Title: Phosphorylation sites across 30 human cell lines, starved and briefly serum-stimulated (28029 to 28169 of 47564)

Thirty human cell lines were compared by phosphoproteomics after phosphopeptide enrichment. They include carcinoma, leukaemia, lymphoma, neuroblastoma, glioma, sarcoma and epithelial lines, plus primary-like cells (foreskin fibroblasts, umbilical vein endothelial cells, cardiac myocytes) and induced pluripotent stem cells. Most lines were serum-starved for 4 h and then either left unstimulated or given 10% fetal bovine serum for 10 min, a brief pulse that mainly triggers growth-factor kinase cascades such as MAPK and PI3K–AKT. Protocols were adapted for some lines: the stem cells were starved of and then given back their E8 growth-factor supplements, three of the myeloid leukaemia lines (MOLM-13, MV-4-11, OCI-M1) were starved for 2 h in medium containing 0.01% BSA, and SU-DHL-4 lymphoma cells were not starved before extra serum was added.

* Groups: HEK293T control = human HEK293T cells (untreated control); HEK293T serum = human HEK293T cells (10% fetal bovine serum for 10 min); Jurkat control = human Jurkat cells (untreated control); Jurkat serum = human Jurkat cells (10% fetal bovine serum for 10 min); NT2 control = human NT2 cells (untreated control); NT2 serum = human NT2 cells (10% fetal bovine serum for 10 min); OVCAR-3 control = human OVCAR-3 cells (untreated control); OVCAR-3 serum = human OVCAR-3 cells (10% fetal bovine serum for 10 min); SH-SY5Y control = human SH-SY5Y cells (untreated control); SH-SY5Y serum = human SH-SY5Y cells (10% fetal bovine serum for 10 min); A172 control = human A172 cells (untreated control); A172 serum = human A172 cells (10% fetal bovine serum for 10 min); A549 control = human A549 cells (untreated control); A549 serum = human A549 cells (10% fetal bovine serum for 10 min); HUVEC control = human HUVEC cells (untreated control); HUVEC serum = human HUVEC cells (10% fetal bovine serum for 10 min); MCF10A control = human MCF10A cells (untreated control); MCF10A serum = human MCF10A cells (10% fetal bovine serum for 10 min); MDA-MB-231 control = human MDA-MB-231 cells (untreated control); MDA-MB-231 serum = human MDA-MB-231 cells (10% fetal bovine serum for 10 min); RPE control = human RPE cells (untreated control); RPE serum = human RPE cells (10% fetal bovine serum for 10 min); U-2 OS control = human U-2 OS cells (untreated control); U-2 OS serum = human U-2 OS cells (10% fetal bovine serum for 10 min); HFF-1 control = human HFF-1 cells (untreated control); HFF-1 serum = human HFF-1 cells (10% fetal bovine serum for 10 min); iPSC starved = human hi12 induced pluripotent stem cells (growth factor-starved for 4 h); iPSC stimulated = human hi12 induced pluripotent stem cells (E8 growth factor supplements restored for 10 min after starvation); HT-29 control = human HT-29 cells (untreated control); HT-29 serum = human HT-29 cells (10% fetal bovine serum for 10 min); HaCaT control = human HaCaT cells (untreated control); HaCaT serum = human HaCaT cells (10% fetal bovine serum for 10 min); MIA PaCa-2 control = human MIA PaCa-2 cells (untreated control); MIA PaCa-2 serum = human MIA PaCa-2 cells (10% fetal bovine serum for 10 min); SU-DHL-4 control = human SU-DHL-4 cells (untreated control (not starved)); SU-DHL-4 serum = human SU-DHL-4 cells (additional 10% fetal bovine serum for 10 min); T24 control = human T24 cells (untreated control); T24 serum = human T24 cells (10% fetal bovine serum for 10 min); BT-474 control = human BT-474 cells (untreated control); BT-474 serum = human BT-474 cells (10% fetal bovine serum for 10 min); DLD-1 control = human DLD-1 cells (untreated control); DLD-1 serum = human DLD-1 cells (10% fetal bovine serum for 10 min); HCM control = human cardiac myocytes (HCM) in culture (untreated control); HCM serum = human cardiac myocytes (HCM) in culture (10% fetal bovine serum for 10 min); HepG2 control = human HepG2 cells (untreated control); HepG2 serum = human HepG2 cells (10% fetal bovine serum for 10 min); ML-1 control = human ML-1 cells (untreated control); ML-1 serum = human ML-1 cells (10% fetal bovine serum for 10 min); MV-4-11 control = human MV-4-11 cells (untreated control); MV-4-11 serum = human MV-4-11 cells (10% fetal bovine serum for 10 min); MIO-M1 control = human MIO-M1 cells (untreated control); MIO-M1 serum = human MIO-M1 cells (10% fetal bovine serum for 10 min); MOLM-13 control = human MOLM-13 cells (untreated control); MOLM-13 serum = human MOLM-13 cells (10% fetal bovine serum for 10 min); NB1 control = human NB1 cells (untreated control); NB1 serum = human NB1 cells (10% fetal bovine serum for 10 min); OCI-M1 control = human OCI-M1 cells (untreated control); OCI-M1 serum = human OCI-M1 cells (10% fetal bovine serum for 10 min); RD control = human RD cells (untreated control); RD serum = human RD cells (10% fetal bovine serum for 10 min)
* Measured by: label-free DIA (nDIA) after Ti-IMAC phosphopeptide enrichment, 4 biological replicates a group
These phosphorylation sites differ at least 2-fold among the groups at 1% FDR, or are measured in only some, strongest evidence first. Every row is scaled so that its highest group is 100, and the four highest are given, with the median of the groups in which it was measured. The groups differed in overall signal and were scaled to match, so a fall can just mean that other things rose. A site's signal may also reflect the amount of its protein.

Gene name	Site	Accession	Description	Levels
UGDH	S269	O60701	UDP-glucose 6-dehydrogenase	HepG2 serum (100), HepG2 control (86), HT-29 serum (14), HT-29 control (2), median of 6 (2)
SHANK3	S1328	Q9BYB0	SH3 and multiple ankyrin repeat domains protein 3	HUVEC control (100), HUVEC serum (96), NB1 serum (3), NB1 control (<1)
TNIP1	T619	Q15025	TNFAIP3-interacting protein 1	HCM serum (100), MIO-M1 serum (52), SU-DHL-4 control (33), DLD-1 serum (29), median of 36 (13)
STIM1	S618	Q13586	Stromal interaction molecule 1	OVCAR-3 control (100), HT-29 control (97), Jurkat serum (81), HaCaT serum (79), median of 60 (28)
EIF3M	S100	Q7L2H7	Eukaryotic translation initiation factor 3 subunit M	HaCaT control (100), HaCaT serum (62), HFF-1 control (13), HFF-1 serum (6), median of 6 (6)
WBP11	S237	Q9Y2W2	WW domain-binding protein 11	NT2 serum (100), A549 serum (99), A549 control (97), MIA PaCa-2 serum (90), median of 60 (56)
TJAP1	S361	Q5JTD0	Tight junction-associated protein 1	iPSC stimulated (100), HCM control (96), HCM serum (92), iPSC starved (83), median of 46 (32)
SYTL2	S316	Q9HCH5	Synaptotagmin-like protein 2	HaCaT serum (100), DLD-1 serum (73), BT-474 control (68), DLD-1 control (46), median of 20 (13)
SETBP1	S381	Q9Y6X0	SET-binding protein	HaCaT serum (100), HaCaT control (99), OVCAR-3 control (89), NT2 control (67), median of 16 (41)
SKI	S720	P12755	Ski oncogene	NB1 serum (100), HepG2 control (98), NB1 control (98), HepG2 serum (80), median of 20 (37)
AHNAK2	S2775	Q8IVF2	Protein AHNAK2	HCM control (100), HCM serum (82), MCF10A serum (74), A172 serum (64), median of 14 (32)
POLDIP3	S127	Q9BY77	Polymerase delta-interacting protein 3	HepG2 serum (100), HepG2 control (96), HT-29 control (48), SU-DHL-4 control (46), median of 60 (21)
DEK	T13	P35659	Protein DEK	SU-DHL-4 control (100), SU-DHL-4 serum (85), HaCaT serum (82), HaCaT control (79), median of 60 (44)
ZFPL1	S189	O95159	Zinc finger protein-like 1	BT-474 control (100), BT-474 serum (58), A172 serum (30), DLD-1 serum (29), median of 12 (14)
MISP	S269	Q8IVT2	Mitotic interactor and substrate of PLK1	DLD-1 control (100), BT-474 control (56), DLD-1 serum (40), HaCaT control (13), median of 8 (13)
EIF4G3	S230 and/or S232	O43432	Eukaryotic translation initiation factor 4 gamma 3	SH-SY5Y control (100), Jurkat control (98), MDA-MB-231 control (95), MDA-MB-231 serum (94), median of 60 (56)
NUP50	S204	Q9UKX7	Nuclear pore complex protein Nup50	Jurkat control (100), U-2 OS serum (89), Jurkat serum (75), MOLM-13 serum (72), median of 34 (25)
CBR1	S30	P16152	Carbonyl reductase [NADPH] 1	HUVEC control (100), HUVEC serum (72), MIO-M1 serum (68), MIO-M1 control (66), median of 16 (33)
DEPDC5	S503	O75140	GATOR1 complex protein DEPDC5	HCM control (100), HFF-1 control (83), ML-1 control (81), HCM serum (70), median of 52 (32)
ARMCX2	S244	Q7L311	Armadillo repeat-containing X-linked protein 2	ML-1 serum (100), ML-1 control (68), iPSC starved (51), iPSC stimulated (45), median of 14 (24)
SETD5	S1020	Q9C0A6	Histone-lysine N-methyltransferase SETD5	iPSC starved (100), RPE control (97), NT2 control (96), iPSC stimulated (92), median of 40 (38)
TRIM41	S571	Q8WV44	E3 ubiquitin-protein ligase TRIM41	Jurkat control (100), Jurkat serum (68), HEK293T control (46), OVCAR-3 serum (45), median of 48 (9)
TARS1	T246	P26639	Threonine--tRNA ligase 1, cytoplasmic	MOLM-13 control (100), MOLM-13 serum (96), MDA-MB-231 serum (69), MDA-MB-231 control (61), median of 40 (19)
FERMT3	S8	Q86UX7	Fermitin family homolog 3	SU-DHL-4 serum (100), SU-DHL-4 control (64), MV-4-11 serum (32), OCI-M1 serum (29), median of 14 (26)
CXCR4	S348	P61073	C-X-C chemokine receptor type 4	SU-DHL-4 serum (100), SU-DHL-4 control (86), Jurkat control (64), Jurkat serum (61), median of 14 (18)
KATNBL1	S135	Q9H079	KATNB1-like protein 1	Jurkat control (100), Jurkat serum (93), iPSC starved (53), HaCaT control (42), median of 24 (19)
KIF2A	S635	O00139	Kinesin-like protein KIF2A	OCI-M1 serum (100), NB1 control (94), OCI-M1 control (84), MOLM-13 serum (82), median of 28 (27)
SHB	S102	Q15464	SH2 domain-containing adapter protein B	RPE serum (100), HCM serum (97), HCM control (95), ML-1 control (66), median of 18 (28)
CNOT2	S165	Q9NZN8	CCR4-NOT transcription complex subunit 2	T24 control (100), NT2 control (87), HT-29 serum (82), SH-SY5Y control (82), median of 60 (50)
IQGAP3	T1426	Q86VI3	Ras GTPase-activating-like protein IQGAP3	A172 serum (100), MIO-M1 serum (78), HaCaT serum (40), HCM serum (21), median of 20 (9)
WASHC2C	S1114	Q9Y4E1	WASH complex subunit 2C	MOLM-13 control (100), MOLM-13 serum (96), OCI-M1 control (55), OCI-M1 serum (52), median of 18 (28)
AP1M2	T152	Q9Y6Q5	AP-1 complex subunit mu-2	BT-474 control (100), BT-474 serum (84), HaCaT control (12), DLD-1 control (10), median of 12 (6)
TMED8	S14	Q6PL24	Protein TMED8	Jurkat serum (100), Jurkat control (87), MV-4-11 serum (87), MV-4-11 control (84), median of 42 (30)
CABYR	S142	O75952	Calcium-binding tyrosine phosphorylation-regulated protein	A172 control (100), A172 serum (86), A549 control (38), iPSC stimulated (36), median of 10 (32)
GAS8	T476	O95995	Dynein regulatory complex subunit 4	A172 serum (100), RD control (97), RD serum (87), OCI-M1 serum (74), median of 12 (40)
TASOR2	S1848	Q5VWN6	Protein TASOR 2	MV-4-11 serum (100), MV-4-11 control (96), Jurkat serum (47), MOLM-13 control (39), median of 14 (10)
ARHGAP31	S1080	Q2M1Z3	Rho GTPase-activating protein 31	HUVEC control (100), U-2 OS serum (59), HUVEC serum (58), U-2 OS control (52), median of 12 (30)
RPL18	S20	Q07020	Large ribosomal subunit protein eL18	MOLM-13 serum (100), OCI-M1 serum (97), MOLM-13 control (92), OCI-M1 control (74), median of 16 (25)
CAMKK2	S572	Q96RR4	Calcium/calmodulin-dependent protein kinase kinase 2	HCM control (100), NB1 control (37), HFF-1 control (29), RPE control (23), median of 18 (11)
RAB6B	Y82	Q9NRW1	Ras-related protein Rab-6B	HEK293T serum (100), HEK293T control (96), MOLM-13 control (<1), MOLM-13 serum (<1)
SRRM2	T1043	Q9UQ35	Serine/arginine repetitive matrix protein 2	SU-DHL-4 control (100), SU-DHL-4 serum (99), MIA PaCa-2 serum (91), HepG2 serum (87), median of 60 (44)
CCDC125	S504	Q86Z20	Coiled-coil domain-containing protein 125	BT-474 serum (100), BT-474 control (86), ML-1 control (32), ML-1 serum (29), median of 8 (4)
BOD1L1	S3019	Q8NFC6	Biorientation of chromosomes in cell division protein 1-like 1	NT2 control (100), SH-SY5Y serum (90), SU-DHL-4 control (88), T24 control (83), median of 60 (41)
ATAD5	S756	Q96QE3	ATPase family AAA domain-containing protein 5	Jurkat control (100), MOLM-13 control (90), Jurkat serum (88), A549 control (70), median of 14 (52)
RRN3	S649	Q9NYV6	RNA polymerase I-specific transcription initiation factor RRN3	BT-474 control (100), OCI-M1 control (71), Jurkat control (70), BT-474 serum (69), median of 28 (37)
RNASEH2A	S298	O75792	Ribonuclease H2 subunit A	Jurkat control (100), Jurkat serum (51), SU-DHL-4 control (50), SU-DHL-4 serum (47), median of 22 (8)
ZNF524	S24	Q96C55	Zinc finger protein 524	MV-4-11 serum (100), HT-29 serum (78), A549 control (74), MV-4-11 control (71), median of 34 (21)
COBL	S324	O75128	Protein cordon-bleu	BT-474 serum (100), HaCaT control (96), BT-474 control (90), HaCaT serum (79), median of 14 (41)
BLTP1	S1305	Q2LD37	Bridge-like lipid transfer protein family member 1	HT-29 control (100), HT-29 serum (78), HFF-1 serum (69), DLD-1 serum (58), median of 34 (18)
DVL3	S340	Q92997	Segment polarity protein dishevelled homolog DVL-3	RD serum (100), RD control (61), BT-474 serum (49), NB1 serum (38), median of 18 (12)
PCBP1	T255	Q15365	Poly(rC)-binding protein 1	A172 serum (100), ML-1 control (84), HepG2 serum (64), NT2 serum (60), median of 28 (16)
PHF3	S473	Q92576	PHD finger protein 3	SH-SY5Y serum (100), Jurkat serum (93), U-2 OS control (91), MV-4-11 serum (90), median of 32 (33)
AKAP6	S424	Q13023	A-kinase anchor protein 6	RD control (100), RD serum (95), NB1 control (34), NB1 serum (1)
PRRC2A	S1120	P48634	Protein PRRC2A	SU-DHL-4 serum (100), SU-DHL-4 control (50), HaCaT control (22), MIA PaCa-2 control (20), median of 18 (11)
MRTFB	T234	Q9ULH7	Myocardin-related transcription factor B	BT-474 serum (100), BT-474 control (94), U-2 OS serum (89), T24 serum (50), median of 28 (15)
CCDC59	S48	Q9P031	Thyroid transcription factor 1-associated protein 26	HEK293T serum (100), HEK293T control (73), NT2 control (43), OCI-M1 control (36), median of 8 (33)
SCYL2	T813	Q6P3W7	SCY1-like protein 2	ML-1 serum (100), ML-1 control (71), OVCAR-3 serum (61), HUVEC control (60), median of 30 (21)
DERL1	T202	Q9BUN8	Derlin-1	HT-29 serum (100), U-2 OS serum (92), U-2 OS control (88), HT-29 control (76), median of 20 (31)
RPL27	S39	P61353	Large ribosomal subunit protein eL27	MCF10A control (100), MCF10A serum (87), OCI-M1 serum (53), U-2 OS serum (51), median of 26 (22)
HBP1	S430	O60381	HMG box-containing protein 1	SU-DHL-4 control (100), SU-DHL-4 serum (68), HaCaT control (30), HaCaT serum (22), median of 14 (4)
LBR	S156	Q14739	Delta(14)-sterol reductase LBR	iPSC starved (100), OCI-M1 control (78), OCI-M1 serum (70), iPSC stimulated (68), median of 10 (48)
SUSD3	S183	Q96L08	Sushi domain-containing protein 3	SU-DHL-4 serum (100), SU-DHL-4 control (88), MV-4-11 control (24), MOLM-13 control (5), median of 8 (4)
ZNF703	S297	Q9H7S9	Zinc finger protein 703	HEK293T serum (100), DLD-1 serum (62), HEK293T control (56), DLD-1 control (25), median of 6 (25)
CAMK1	S363	Q14012	Calcium/calmodulin-dependent protein kinase type 1	MOLM-13 control (100), MIA PaCa-2 control (69), HUVEC control (55), MOLM-13 serum (49), median of 20 (22)
ERC1	S110	Q8IUD2	ELKS/Rab6-interacting/CAST family member 1	iPSC starved (100), U-2 OS control (99), T24 control (98), iPSC stimulated (90), median of 10 (65)
ARHGAP22	S346	Q7Z5H3	Rho GTPase-activating protein 22	RPE control (100), OCI-M1 control (42), MIO-M1 serum (40), OCI-M1 serum (39), median of 18 (14)
ROCK2	S1379	O75116	Rho-associated protein kinase 2	MIO-M1 serum (100), HCM control (95), RPE serum (66), OVCAR-3 control (59), median of 16 (31)
CHD6	S21	Q8TD26	Chromodomain-helicase-DNA-binding protein 6	MV-4-11 serum (100), HepG2 serum (91), MV-4-11 control (87), T24 serum (85), median of 58 (39)
LMOD1	S516	P29536	Leiomodin-1	HFF-1 control (100), HCM control (92), RPE control (84), MIO-M1 control (21), median of 8 (16)
RFC1	S12	P35251	Replication factor C subunit 1	iPSC stimulated (100), iPSC starved (95), NB1 control (64), HEK293T control (47), median of 34 (15)
OGFR	S577	Q9NZT2	Opioid growth factor receptor	HaCaT serum (100), HaCaT control (89), MDA-MB-231 serum (85), T24 serum (66), median of 60 (31)
LIPE	Y960	Q05469	Hormone-sensitive lipase	SU-DHL-4 serum (100), MCF10A control (60), MCF10A serum (53), SU-DHL-4 control (47), median of 8 (12)
PDZD2	S2374	O15018	PDZ domain-containing protein 2	MCF10A control (100), MCF10A serum (100), NB1 serum (36), MDA-MB-231 serum (12), median of 6 (12)
EHBP1	S307	Q8NDI1	EH domain-binding protein 1	HFF-1 serum (100), HCM serum (20), A172 serum (20), MDA-MB-231 serum (13), median of 14 (6)
KANSL1	S1082	Q7Z3B3	KAT8 regulatory NSL complex subunit 1	A549 serum (100), MOLM-13 serum (94), A549 control (90), HCM serum (90), median of 60 (56)
RIOX2	S47	Q8IUF8	Ribosomal oxygenase 2	DLD-1 control (100), DLD-1 serum (76), NB1 control (55), MIA PaCa-2 control (32), median of 28 (18)
GPN1	S314	Q9HCN4	GPN-loop GTPase 1	MCF10A serum (100), NB1 serum (96), NB1 control (85), MIA PaCa-2 serum (80), median of 60 (51)
CBX6	S107	O95503	Chromobox protein homolog 6	T24 control (100), ML-1 control (65), HCM control (59), HCM serum (53), median of 20 (19)
ZFYVE19	S144	Q96K21	Abscission/NoCut checkpoint regulator	HFF-1 control (100), HFF-1 serum (89), T24 control (89), HT-29 serum (88), median of 60 (46)
NAV3	S797	Q8IVL0	Neuron navigator 3	HFF-1 control (100), RD control (63), MDA-MB-231 control (55), RD serum (40), median of 18 (13)
PALD1	S483	Q9ULE6	Paladin	SU-DHL-4 control (100), SU-DHL-4 serum (92), DLD-1 serum (12), DLD-1 control (9), median of 6 (9)
OTUD7B	S467	Q6GQQ9	OTU domain-containing protein 7B	OVCAR-3 serum (100), HaCaT control (98), OVCAR-3 control (90), T24 serum (73), median of 14 (38)
MAP4K4	T834	O95819	Mitogen-activated protein kinase kinase kinase kinase 4	T24 serum (100), T24 control (68), RD control (66), SH-SY5Y control (66), median of 16 (18)
CC2D1A	S455	Q6P1N0	Coiled-coil and C2 domain-containing protein 1A	A172 control (100), HUVEC control (92), T24 control (87), OCI-M1 serum (83), median of 60 (43)
FYTTD1	S15	Q96QD9	UAP56-interacting factor	HUVEC control (100), HUVEC serum (<1)
RHOV	T18	Q96L33	Rho-related GTP-binding protein RhoV	HaCaT control (100), HaCaT serum (84), BT-474 control (17), BT-474 serum (11), median of 10 (3)
DDX20	S678	Q9UHI6	Probable ATP-dependent RNA helicase DDX20	MDA-MB-231 control (100), iPSC starved (97), iPSC stimulated (93), MDA-MB-231 serum (86), median of 58 (55)
RFX7	S1337	Q2KHR2	DNA-binding protein RFX7	NB1 control (100), A549 serum (80), iPSC starved (73), iPSC stimulated (61), median of 20 (29)
UBE4B	S84	O95155	Ubiquitin conjugation factor E4 B	OVCAR-3 control (100), OVCAR-3 serum (69), ML-1 control (43), ML-1 serum (<1)
ZC3H7B	S384	Q9UGR2	Zinc finger CCCH domain-containing protein 7B	NB1 serum (100), NB1 control (79), SU-DHL-4 serum (13), BT-474 serum (6), median of 6 (6)
TBC1D25	S506	Q3MII6	TBC1 domain family member 25	NB1 serum (100), HUVEC serum (93), HUVEC control (90), NB1 control (88), median of 60 (51)
HIPK1	Y1197	Q86Z02	Homeodomain-interacting protein kinase 1	Jurkat control (100), MIO-M1 serum (92), MIA PaCa-2 control (53), iPSC starved (41), median of 36 (24)
ARHGEF5	S897	Q12774	Rho guanine nucleotide exchange factor 5	MCF10A control (100), DLD-1 serum (96), HaCaT serum (81), MCF10A serum (73), median of 20 (15)
ARHGAP22	S372	Q7Z5H3	Rho GTPase-activating protein 22	HCM control (100), HCM serum (70), RPE serum (37), OCI-M1 control (29), median of 8 (26)
CDS2	S41	O95674	Phosphatidate cytidylyltransferase 2	A172 control (100), HaCaT control (88), RD control (84), ML-1 serum (81), median of 60 (30)
TTBK2	S723	Q6IQ55	Tau-tubulin kinase 2	NB1 serum (100), NB1 control (47), SU-DHL-4 control (39), Jurkat control (34), median of 20 (20)
UTP14A	S480	Q9BVJ6	U3 small nucleolar RNA-associated protein 14 homolog A	HT-29 control (100), A549 control (61), MIA PaCa-2 control (46), A549 serum (40), median of 28 (18)
EXPH5	S1162	Q8NEV8	Exophilin-5	BT-474 serum (100), BT-474 control (76), DLD-1 serum (37), HaCaT serum (29), median of 12 (16)
NDUFV3	S105	P56181	NADH dehydrogenase [ubiquinone] flavoprotein 3, mitochondrial	RPE control (100), HFF-1 control (97), HUVEC control (87), RPE serum (72), median of 60 (46)
DOK3	S389	Q7L591	Docking protein 3	SU-DHL-4 serum (100), SU-DHL-4 control (40), MV-4-11 serum (5), MV-4-11 control (3), median of 6 (3)
SH2B1	S219	Q9NRF2	SH2B adapter protein 1	T24 control (100), SH-SY5Y control (96), SH-SY5Y serum (68), T24 serum (65), median of 16 (37)
RRBP1	S165	Q9P2E9	Ribosome-binding protein 1	HUVEC control (100), HFF-1 control (91), MIO-M1 control (72), HFF-1 serum (63), median of 18 (22)
TP53	S260	P04637	Cellular tumor antigen p53	HaCaT serum (100), MDA-MB-231 serum (14), MDA-MB-231 control (10), HEK293T control (7), median of 8 (7)
ARHGEF26	S127	Q96DR7	Rho guanine nucleotide exchange factor 26	NB1 serum (100), NB1 control (51), T24 serum (50), T24 control (<1)
ACTR2	T212	P61160	Actin-related protein 2	MOLM-13 serum (100), MOLM-13 control (63), RPE control (57), SU-DHL-4 serum (57), median of 8 (39)
PARVB	S20	Q9HBI1	Beta-parvin	MIA PaCa-2 serum (100), MIA PaCa-2 control (79), HEK293T control (75), T24 control (43), median of 10 (25)
GPR176	S362	Q14439	G-protein coupled receptor 176	HCM control (100), HCM serum (57), RPE serum (22), MIO-M1 serum (12), median of 10 (6)
EIF2A	S506	Q9BY44	Eukaryotic translation initiation factor 2A	HT-29 control (100), MCF10A control (97), HT-29 serum (92), SU-DHL-4 control (76), median of 60 (49)
G3BP1	S388	Q13283	Ras GTPase-activating protein-binding protein 1	iPSC stimulated (100), U-2 OS serum (80), iPSC starved (74), DLD-1 control (61), median of 52 (18)
MECP2	S229	P51608	Methyl-CpG-binding protein 2	T24 control (100), T24 serum (77), A172 serum (67), A172 control (64), median of 60 (34)
CCDC90B	S219	Q9GZT6	Coiled-coil domain-containing protein 90B, mitochondrial	HepG2 control (100), RD control (68), NT2 control (59), RD serum (56), median of 24 (16)
POLQ	S1635	O75417	DNA polymerase theta	HEK293T control (100), DLD-1 control (99), HEK293T serum (93), NT2 control (91), median of 12 (22)
COPZ1	S161	P61923	Coatomer subunit zeta-1	HUVEC control (100), ML-1 control (82), RPE serum (77), NT2 control (68), median of 36 (25)
HIVEP3	S2079	Q5T1R4	Transcription factor HIVEP3	SU-DHL-4 control (100), RD control (89), SU-DHL-4 serum (82), A172 control (55), median of 16 (10)
PALM	S346	O75781	Paralemmin-1	A172 serum (100), A172 control (85), SH-SY5Y control (39), SH-SY5Y serum (39), median of 16 (6)
BCL11A	S679	Q9H165	BCL11 transcription factor A	SH-SY5Y serum (100), U-2 OS serum (46), U-2 OS control (43), NB1 serum (40), median of 26 (14)
ARPC1B	S328	O15143	Actin-related protein 2/3 complex subunit 1B	MOLM-13 serum (100), MOLM-13 control (82), SU-DHL-4 control (81), SU-DHL-4 serum (43), median of 14 (13)
AR	S16	P10275	Androgen receptor	A549 serum (100), A549 control (85), OVCAR-3 serum (38), HEK293T serum (37), median of 10 (19)
DACH1	S547	Q9UI36	Dachshund homolog 1	MOLM-13 serum (100), MOLM-13 control (88), NB1 control (12), NB1 serum (10), median of 8 (6)
ARL6IP6	S80	Q8N6S5	ADP-ribosylation factor-like protein 6-interacting protein 6	T24 control (100), T24 serum (98), MV-4-11 serum (83), NB1 control (60), median of 60 (22)
KLC2	S557	Q9H0B6	Kinesin light chain 2	MIA PaCa-2 serum (100), MCF10A control (94), MIO-M1 serum (80), MDA-MB-231 serum (76), median of 16 (18)
SPECC1	T142	Q5M775	Cytospin-B	SH-SY5Y serum (100), SH-SY5Y control (70), iPSC starved (56), A172 control (56), median of 10 (23)
HIVEP1	T79	P15822	Zinc finger protein 40	BT-474 control (100), HEK293T control (88), HCM control (68), RD control (47), median of 28 (16)
RUBCN	S410	Q92622	Run domain Beclin-1-interacting and cysteine-rich domain-containing protein	SU-DHL-4 control (100), SU-DHL-4 serum (70), MIA PaCa-2 serum (69), MIA PaCa-2 control (37), median of 12 (4)
GEN1	S683	Q17RS7	Flap endonuclease GEN homolog 1	OVCAR-3 control (100), OVCAR-3 serum (96), A549 serum (91), HEK293T serum (86), median of 6 (86)
EIPR1	S193	Q53HC9	EARP and GARP complex-interacting protein 1	MOLM-13 control (100), MOLM-13 serum (99), SU-DHL-4 control (63), SU-DHL-4 serum (46), median of 10 (13)
AHNAK2	S3398	Q8IVF2	Protein AHNAK2	MIO-M1 serum (100), ML-1 control (60), MDA-MB-231 control (48), ML-1 serum (33), median of 20 (12)
MYOF	S1441	Q9NZM1	Myoferlin	HFF-1 control (100), HFF-1 serum (69), RPE control (60), HCM control (40), median of 14 (21)
NEIL3	S504	Q8TAT5	Endonuclease 8-like 3	T24 control (100), T24 serum (74), Jurkat control (33), MIA PaCa-2 control (13), median of 8 (12)
ATG2B	S497	Q96BY7	Autophagy-related protein 2 homolog B	HFF-1 serum (100), HCM serum (96), MCF10A serum (91), RPE serum (85), median of 60 (27)
AKIRIN1	T72	Q9H9L7	Akirin-1	iPSC stimulated (100), iPSC starved (96), NT2 control (60), NT2 serum (55), median of 22 (10)
AP3M1	S385	Q9Y2T2	AP-3 complex subunit mu-1	HCM control (100), HCM serum (95), MIO-M1 control (84), NB1 control (80), median of 12 (60)
PTPRC	Y683	P08575	Receptor-type tyrosine-protein phosphatase C	SU-DHL-4 serum (100), SU-DHL-4 control (68), MOLM-13 serum (2), MOLM-13 control (<1)
PLEKHG3	S783	A1L390	Pleckstrin homology domain-containing family G member 3	MCF10A control (100), MCF10A serum (99), U-2 OS control (89), iPSC starved (69), median of 22 (29)
KIF2C	S22	Q99661	Kinesin-like protein KIF2C	OCI-M1 serum (100), Jurkat control (76), OCI-M1 control (65), T24 control (61), median of 26 (34)
CHAMP1	S108	Q96JM3	Chromosome alignment-maintaining phosphoprotein 1	SH-SY5Y control (100), NT2 control (99), SH-SY5Y serum (99), OCI-M1 serum (98), median of 60 (57)
ZNRF2	S113	Q8NHG8	E3 ubiquitin-protein ligase ZNRF2	BT-474 serum (100), BT-474 control (95), SU-DHL-4 control (66), SU-DHL-4 serum (59), median of 16 (25)
SYNM	T656	O15061	Synemin	MDA-MB-231 control (100), A172 serum (74), HUVEC serum (45), MIA PaCa-2 control (30), median of 16 (11)
KTN1	S1327	Q86UP2	Kinectin	MCF10A control (100), T24 serum (98), T24 control (92), MCF10A serum (83), median of 14 (13)
SGPL1	S564	O95470	Sphingosine-1-phosphate lyase 1	U-2 OS serum (100), U-2 OS control (85), OVCAR-3 serum (64), HaCaT control (57), median of 54 (20)
TNS4	S7	Q8IZW8	Tensin-4	MCF10A serum (100), MCF10A control (62), DLD-1 control (37), DLD-1 serum (29), median of 8 (19)